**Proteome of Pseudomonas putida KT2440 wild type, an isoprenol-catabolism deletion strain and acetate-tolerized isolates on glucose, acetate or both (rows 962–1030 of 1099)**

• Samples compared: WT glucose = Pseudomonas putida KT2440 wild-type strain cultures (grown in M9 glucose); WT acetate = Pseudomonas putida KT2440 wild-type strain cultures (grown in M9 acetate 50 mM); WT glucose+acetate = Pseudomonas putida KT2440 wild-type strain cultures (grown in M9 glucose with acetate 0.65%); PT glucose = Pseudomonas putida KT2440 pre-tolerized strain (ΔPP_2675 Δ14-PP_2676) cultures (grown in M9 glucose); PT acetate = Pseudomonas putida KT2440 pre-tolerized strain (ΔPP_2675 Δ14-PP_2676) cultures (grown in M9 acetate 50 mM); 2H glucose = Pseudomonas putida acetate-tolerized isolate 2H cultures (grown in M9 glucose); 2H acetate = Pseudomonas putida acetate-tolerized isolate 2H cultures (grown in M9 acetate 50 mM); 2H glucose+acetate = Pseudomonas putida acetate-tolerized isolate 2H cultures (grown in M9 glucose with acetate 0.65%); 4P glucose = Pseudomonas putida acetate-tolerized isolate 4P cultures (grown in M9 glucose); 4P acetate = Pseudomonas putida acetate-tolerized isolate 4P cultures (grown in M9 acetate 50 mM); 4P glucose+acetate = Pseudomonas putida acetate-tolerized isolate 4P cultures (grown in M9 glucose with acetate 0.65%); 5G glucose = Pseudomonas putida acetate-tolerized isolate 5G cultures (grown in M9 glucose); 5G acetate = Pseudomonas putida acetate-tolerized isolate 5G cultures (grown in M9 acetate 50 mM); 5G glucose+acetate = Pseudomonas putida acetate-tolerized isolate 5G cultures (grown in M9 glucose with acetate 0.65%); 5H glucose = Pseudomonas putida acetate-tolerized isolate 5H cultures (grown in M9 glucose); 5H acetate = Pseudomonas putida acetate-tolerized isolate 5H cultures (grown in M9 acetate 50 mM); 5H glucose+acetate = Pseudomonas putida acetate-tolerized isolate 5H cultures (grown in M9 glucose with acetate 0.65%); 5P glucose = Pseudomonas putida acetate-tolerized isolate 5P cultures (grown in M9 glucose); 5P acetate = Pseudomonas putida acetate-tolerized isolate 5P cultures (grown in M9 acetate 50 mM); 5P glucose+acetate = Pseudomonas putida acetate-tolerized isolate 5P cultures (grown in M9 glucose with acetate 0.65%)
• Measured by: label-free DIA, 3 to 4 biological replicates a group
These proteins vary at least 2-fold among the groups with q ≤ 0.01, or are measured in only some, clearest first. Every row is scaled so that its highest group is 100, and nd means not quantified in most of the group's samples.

| gene name | protein name | WT glucose | WT acetate | WT glucose+acetate | PT glucose | PT acetate | 2H glucose | 2H acetate | 2H glucose+acetate | 4P glucose | 4P acetate | 4P glucose+acetate | 5G glucose | 5G acetate | 5G glucose+acetate | 5H glucose | 5H acetate | 5H glucose+acetate | 5P glucose | 5P acetate | 5P glucose+acetate |
| --- | --- | --- | --- | --- | --- | --- | --- | --- | --- | --- | --- | --- | --- | --- | --- | --- | --- | --- | --- | --- | --- |
| PP_1628 | CinA domain protein | 52 | 20 | 30 | 65 | 48 | 38 | 28 | 46 | 34 | 42 | 55 | 37 | 54 | 78 | 21 | 24 | 100 | 52 | nd | 74 |
| PP_0773 | OmpA family protein | 25 | 62 | 60 | 50 | 69 | 48 | 79 | 45 | 42 | 45 | 44 | 21 | 64 | 39 | 19 | 22 | 39 | 43 | 100 | 68 |
| rsmJ | Ribosomal RNA small subunit methyltransferase J | 97 | 26 | 74 | 87 | 73 | 76 | 51 | 97 | 49 | 46 | 79 | 100 | 92 | 93 | 94 | 61 | 87 | 88 | 63 | 76 |
| hsdR | Type I restriction-modification system, R subunit | 67 | 93 | 72 | 85 | 99 | 58 | 100 | 95 | 58 | 60 | 90 | 31 | 48 | 42 | 59 | 54 | 71 | 78 | 74 | 86 |
| recJ | Single-stranded-DNA-specific exonuclease RecJ | 48 | nd | 43 | 57 | nd | 75 | 48 | 55 | 100 | 37 | 46 | nd | 38 | 20 | 65 | 48 | 34 | 65 | 44 | 37 |
| cysA | Sulfate/thiosulfate import ATP-binding protein CysA | 59 | 82 | 100 | 27 | 77 | 88 | 71 | 83 | 33 | 54 | 73 | 81 | 54 | 62 | 77 | 50 | 60 | 92 | 62 | 76 |
| aer-2 | Aerotaxis receptor Aer-2 | 17 | 33 | 22 | 16 | 51 | 17 | 24 | 22 | 22 | 78 | 25 | nd | nd | nd | nd | nd | nd | 14 | 100 | 17 |
| PP_5353 | Tim44-like domain-containing protein | 62 | 90 | 80 | 55 | 51 | 70 | 64 | 89 | 76 | 58 | 89 | 80 | 48 | 100 | 70 | 55 | 86 | 62 | 71 | 70 |
| pmbA | PmbA protein | 58 | 100 | 67 | 57 | 79 | 60 | 72 | 55 | 58 | 69 | 54 | 54 | 65 | 61 | 58 | 70 | 43 | 58 | 80 | 57 |
| mioC | MioC protein | 52 | 25 | 41 | 63 | 26 | 56 | 41 | 41 | 59 | 36 | 36 | 100 | 37 | 48 | 94 | 33 | 29 | 74 | 37 | 44 |
| tpiA | Triosephosphate isomerase | 74 | 39 | 38 | 69 | 43 | 80 | 64 | 61 | 75 | 71 | 75 | 59 | 100 | 86 | 62 | 79 | 93 | 64 | 46 | 83 |
| PP_3106 | Uncharacterized protein | 55 | 80 | 57 | 84 | 100 | 70 | 83 | 83 | 81 | 84 | 81 | 48 | 66 | 86 | 48 | 86 | 75 | 65 | 74 | 82 |
| PP_1789 | Hydrolase, haloacid dehalogenase-like family | 72 | nd | 67 | 64 | nd | 85 | 39 | 63 | 72 | 26 | 82 | 70 | 44 | 45 | 68 | 51 | 51 | 100 | 51 | 75 |
| PP_2989 | Oxidoreductase, short chain dehydrogenase/reductase family | nd | nd | nd | 95 | 100 | nd | 30 | nd | nd | 37 | 66 | 32 | 21 | 81 | nd | 62 | 74 | 56 | nd | 68 |
| PP_3139 | Glycosyl transferase, group 1 family protein | 31 | 75 | 59 | 43 | 100 | nd | 22 | 67 | 40 | 26 | 43 | 32 | 35 | 52 | 35 | 33 | 47 | 37 | 58 | 31 |
| PP_4199 | Lipoprotein, putative | 75 | 36 | 68 | 100 | 86 | 76 | 69 | 46 | 57 | 41 | 63 | 82 | 38 | 93 | 84 | 48 | 90 | 71 | 74 | 43 |
| pdxH | Pyridoxine/pyridoxamine 5'-phosphate oxidase | 50 | 51 | 41 | 41 | 57 | 44 | 80 | 46 | 34 | 73 | 67 | 57 | 95 | 75 | 47 | 44 | 61 | 32 | 52 | 100 |
| PP_1359 | Membrane protein FxsA | 71 | 34 | 97 | 61 | 51 | 93 | 41 | 86 | 100 | 34 | 53 | 47 | nd | 34 | 26 | 28 | 37 | 70 | 44 | 32 |
| pyrR | Transcriptional regulator PyrR | 67 | 50 | 59 | 60 | 50 | 60 | 63 | 77 | 52 | 59 | 79 | 69 | 74 | 100 | 73 | 71 | 97 | 58 | 57 | 85 |
| ssuA | Sulfonate ABC transporter, periplasmic sulfonate-binding protein SsuA | 23 | nd | 100 | nd | nd | nd | nd | 53 | nd | nd | 72 | nd | nd | nd | nd | nd | nd | 27 | nd | 87 |
| PP_3599 | 5-dehydro-4-deoxyglucarate dehydratase | 45 | 75 | nd | nd | nd | 24 | 60 | nd | nd | 60 | 36 | 23 | 51 | 32 | 36 | 48 | nd | 34 | 100 | 36 |
| PP_1967 | Deoxyribonuclease, TatD family | 72 | nd | 65 | 77 | 47 | 77 | 56 | 61 | 69 | 34 | 72 | 83 | 53 | 83 | 100 | 43 | 73 | 81 | nd | 59 |
| PP_2442 | UPF0502 protein PP_2442 | 63 | 64 | 67 | 69 | 100 | 62 | 71 | 84 | 48 | 67 | 72 | 72 | 72 | 94 | 60 | 69 | 91 | 59 | 67 | 79 |
| PP_4499 | Sua5/YciO/YrdC/YwlC family protein | 52 | 35 | 87 | 63 | 62 | 78 | 63 | 99 | 50 | 53 | 100 | 60 | 63 | 100 | 57 | 43 | 78 | 67 | 41 | 84 |
| rnt | Ribonuclease T | 94 | 51 | 61 | 79 | 30 | 91 | 52 | 51 | 40 | 64 | 42 | 100 | 57 | 40 | 82 | 57 | 57 | 74 | 68 | 52 |
| PP_0202 | CBS domain protein | 51 | 85 | 54 | 88 | 80 | 66 | 78 | 67 | 61 | 38 | 94 | 82 | 90 | 88 | 78 | 80 | 93 | 79 | 75 | 100 |
| PP_4563 | S1 motif domain-containing protein | 94 | 36 | 59 | 63 | 35 | 93 | 37 | 69 | 84 | 34 | 62 | 91 | 46 | 60 | 100 | 50 | 44 | 84 | 51 | 59 |
| PP_1790 | Acylneuraminate cytidylyltransferase, putative | 82 | 42 | 99 | 87 | 70 | 95 | 73 | 84 | 100 | 73 | 62 | 82 | 63 | 58 | 71 | 52 | 72 | 92 | 65 | 83 |
| PP_2396 | DUF4174 domain-containing protein | 71 | 100 | 29 | 65 | 83 | 84 | 47 | 50 | 61 | 49 | 50 | 76 | 84 | 77 | 84 | 72 | 66 | 62 | 48 | 59 |
| PP_1423 | tRNA-modifying protein YgfZ | 86 | 47 | 81 | 83 | 53 | 69 | 69 | 72 | 83 | 62 | 92 | 65 | 78 | 100 | 78 | 90 | 95 | 69 | 67 | 98 |
| gmk | Guanylate kinase | 94 | nd | 96 | 71 | 55 | 96 | 77 | 76 | 100 | 71 | 62 | 88 | 61 | 68 | 97 | 57 | 72 | 87 | 31 | 64 |
| PP_1779 | Lipopolysaccharide ABC export system, ATP-binding protein | 80 | 38 | 100 | 75 | 32 | 71 | 56 | 73 | 91 | 43 | 90 | 88 | 61 | 76 | 70 | 54 | 71 | 78 | 71 | 45 |
| PP_0482 | Ferroxidase | 52 | 66 | 30 | 76 | 37 | 64 | 33 | 100 | 42 | 41 | 77 | 64 | 58 | 85 | 57 | 43 | 63 | 38 | 36 | 54 |
| trpF | N-(5'-phosphoribosyl)anthranilate isomerase | 76 | 36 | 30 | 92 | 28 | 83 | 48 | 52 | 25 | 39 | 75 | 66 | 65 | 65 | 100 | 83 | 56 | 87 | 41 | 79 |
| PP_3957 | Choline/carnitine/betaine transporter family protein | 44 | 67 | 99 | 75 | 97 | 52 | 52 | 96 | 83 | 66 | 89 | 63 | 53 | 83 | 62 | 97 | 100 | 67 | 56 | 83 |
| PP_4574 | VWA domain-containing protein | 53 | 72 | 36 | 46 | 39 | 45 | 68 | 30 | 24 | 100 | 64 | 35 | 53 | 80 | 29 | 33 | 61 | 28 | 57 | 94 |
| PP_4573 | ATPase, AAA family | 68 | 82 | 79 | 80 | 100 | 51 | 67 | 74 | 49 | 74 | 69 | 53 | 67 | 74 | 54 | 64 | 72 | 62 | 67 | 79 |
| PP_4689 | Heme/hemin ABC transporter, periplasmic heme/hemin-binding protein | 98 | 72 | 33 | 65 | 79 | 95 | 40 | nd | 89 | 45 | 34 | 97 | 56 | 59 | 81 | 41 | 52 | 100 | 29 | 41 |
| PP_0181 | TIGR02647 family protein | 68 | 74 | 100 | 87 | 69 | 35 | 56 | 90 | 56 | 71 | 60 | 67 | 45 | 83 | 53 | 31 | 61 | 33 | 49 | 41 |
| cysE | Serine O-acetyltransferase | 80 | 30 | 69 | 76 | 56 | 90 | 51 | 65 | 86 | 69 | 65 | 100 | 72 | 68 | 85 | 58 | 57 | 91 | 69 | 61 |
| PP_5094 | Pyridoxal phosphate homeostasis protein | 53 | nd | nd | 100 | 34 | 77 | nd | 75 | 67 | 23 | 59 | 62 | 47 | 62 | 78 | 37 | 60 | 39 | nd | 39 |
| elbB | Enhancing lycopene biosynthesis protein 2 | 85 | 53 | 47 | 84 | 62 | 82 | 39 | 54 | 74 | 51 | 67 | 100 | 59 | 61 | 76 | 38 | 55 | 80 | 40 | 55 |
| PP_4305 | Periplasmic thiosulfate-binding protein | 96 | 31 | 40 | 65 | 38 | 100 | 38 | 42 | 89 | 45 | 36 | 74 | 45 | 31 | 80 | 61 | 62 | 85 | 37 | 84 |
| pgi1 | Glucose-6-phosphate isomerase 1 | 52 | 82 | 100 | 53 | 68 | 51 | 90 | 59 | 84 | 86 | 44 | 39 | 83 | 46 | 37 | 70 | 50 | 40 | 73 | 32 |
| ribE-1 | Riboflavin synthase, alpha subunit | 35 | 81 | 40 | 68 | 36 | 64 | 100 | 88 | 36 | 93 | 81 | 50 | 82 | 82 | 63 | 94 | 89 | 35 | 60 | 87 |
| metW | Methionine biosynthesis protein | 56 | 80 | 63 | 73 | 44 | 100 | 91 | 51 | 81 | 70 | 28 | 80 | 85 | 44 | 97 | 75 | 46 | 95 | 97 | 81 |
| PP_1516 | RND membrane fusion protein | 50 | 98 | 33 | 67 | 55 | 87 | 61 | 42 | 95 | 32 | 27 | 57 | 54 | 39 | 100 | 38 | 25 | 40 | 63 | nd |
| PP_0370 | Acyl-CoA dehydrogenase family protein | 43 | 89 | 59 | 58 | 81 | 70 | 92 | 54 | 76 | 76 | 67 | 55 | 80 | 64 | 65 | 86 | 73 | 57 | 100 | 56 |
| PP_4916 | Esterase | nd | 56 | 36 | 44 | 51 | 47 | 71 | 52 | 45 | 62 | 78 | 45 | 61 | 50 | 75 | 92 | 93 | 41 | 58 | 100 |
| opgG | Glucans biosynthesis protein G | 73 | 90 | 79 | 69 | 83 | 80 | 94 | 67 | 62 | 76 | 58 | 73 | 75 | 50 | 67 | 58 | 59 | 78 | 100 | 75 |
| PP_3822 | Cytochrome c family protein | 93 | 100 | 79 | 38 | 64 | 66 | 64 | nd | 64 | 63 | nd | 51 | 55 | 83 | 52 | 75 | 81 | 49 | 74 | 34 |
| mnmA | tRNA-specific 2-thiouridylase MnmA | 85 | 39 | 72 | 70 | 50 | 73 | 66 | 73 | 75 | 65 | 79 | 84 | 85 | 90 | 90 | 81 | 100 | 73 | 74 | 100 |
| algC | Phosphomannomutase/phosphoglucomutase | 65 | 48 | 85 | 81 | 64 | 53 | 65 | 88 | 50 | 86 | 93 | 68 | 62 | 78 | 60 | 59 | 100 | 67 | 54 | 99 |
| ompR-1 | DNA-binding response regulator OmpR | 56 | 56 | 93 | 68 | 69 | 62 | 56 | 100 | 47 | 58 | 76 | 73 | 42 | 80 | 40 | 46 | 62 | 55 | 63 | 85 |
| PP_1587 | Na+/H+ antiporter | nd | 28 | 66 | nd | 26 | nd | 42 | 74 | nd | 73 | 77 | nd | 65 | 94 | nd | 85 | 100 | nd | 34 | 88 |
| flhF | Flagellar biosynthetic protein FlhF | 100 | 88 | 48 | 90 | 43 | 54 | 35 | 33 | 53 | 46 | 41 | nd | nd | nd | nd | nd | nd | 80 | 43 | 35 |
| PP_4260 | FixH family protein | 65 | 81 | 96 | 52 | 63 | 73 | 92 | 97 | 61 | 78 | 82 | 38 | 69 | 84 | 38 | 49 | 100 | 63 | 67 | 98 |
| nudC | NAD-capped RNA hydrolase NudC | 50 | 71 | 29 | 79 | 70 | 49 | 64 | 74 | 50 | 100 | 83 | 63 | 58 | 37 | 59 | 66 | 81 | 55 | 81 | 60 |
| PP_1822 | GST N-terminal domain-containing protein | 67 | 36 | 44 | 65 | 44 | 82 | 85 | 36 | 80 | 67 | 48 | 100 | 59 | 78 | 78 | 35 | 32 | 96 | 71 | 72 |
| PP_4268 | Nucleoid-associated protein PP_4268 | 100 | 67 | 45 | 79 | 66 | 90 | 63 | 62 | 74 | 60 | 67 | 83 | 78 | 76 | 81 | 60 | 68 | 66 | 34 | 57 |
| pepP | Aminopeptidase P II | 35 | 87 | 72 | 63 | 100 | 67 | 68 | 90 | 62 | 91 | 79 | 53 | 60 | 90 | 63 | 64 | 82 | 80 | 64 | 95 |
| cysM | Cysteine synthase | 65 | 43 | 74 | 56 | 50 | 73 | 91 | 84 | 48 | 71 | 83 | 93 | 95 | 100 | 78 | 77 | 96 | 63 | 87 | 90 |
| PP_4602 | Transcriptional regulator, AraC family | nd | 74 | 41 | 35 | 69 | nd | 55 | 52 | 39 | 48 | 78 | 34 | 43 | 52 | 34 | 68 | 79 | 30 | 35 | 100 |
| PP_1230 | DUF945 domain-containing protein | 64 | 80 | 100 | 76 | 79 | 54 | 72 | 85 | 42 | 76 | 77 | 44 | 62 | 75 | 67 | 61 | 78 | 57 | 78 | 76 |
| pip | Proline iminopeptidase | 58 | 43 | 61 | 79 | 100 | 46 | 57 | 76 | 66 | 62 | 70 | 51 | 67 | 84 | 46 | 70 | 80 | 64 | 65 | 55 |
| PP_3504 | DUF1652 domain-containing protein | 44 | 77 | 98 | nd | nd | 75 | 74 | 86 | 30 | 89 | 90 | 61 | 100 | 97 | 78 | 96 | 90 | 56 | 60 | 98 |
| PP_1845 | Enoyl-CoA hydratase/isomerase family protein | 58 | 85 | 57 | 73 | 100 | 59 | 74 | 49 | 55 | 68 | 59 | 75 | 68 | 56 | 74 | 62 | 67 | 68 | 69 | 64 |
| fliN | Flagellar motor switch protein FliN | 100 | 58 | 91 | 41 | 38 | 76 | 84 | 56 | nd | 32 | 36 | nd | nd | nd | nd | nd | nd | 37 | 52 | 32 |
| trmB | tRNA (guanine-N(7)-)-methyltransferase | 82 | 57 | 71 | 68 | 41 | 70 | 54 | 51 | 57 | 64 | 69 | 89 | 77 | 53 | 100 | 95 | 66 | 73 | 65 | 64 |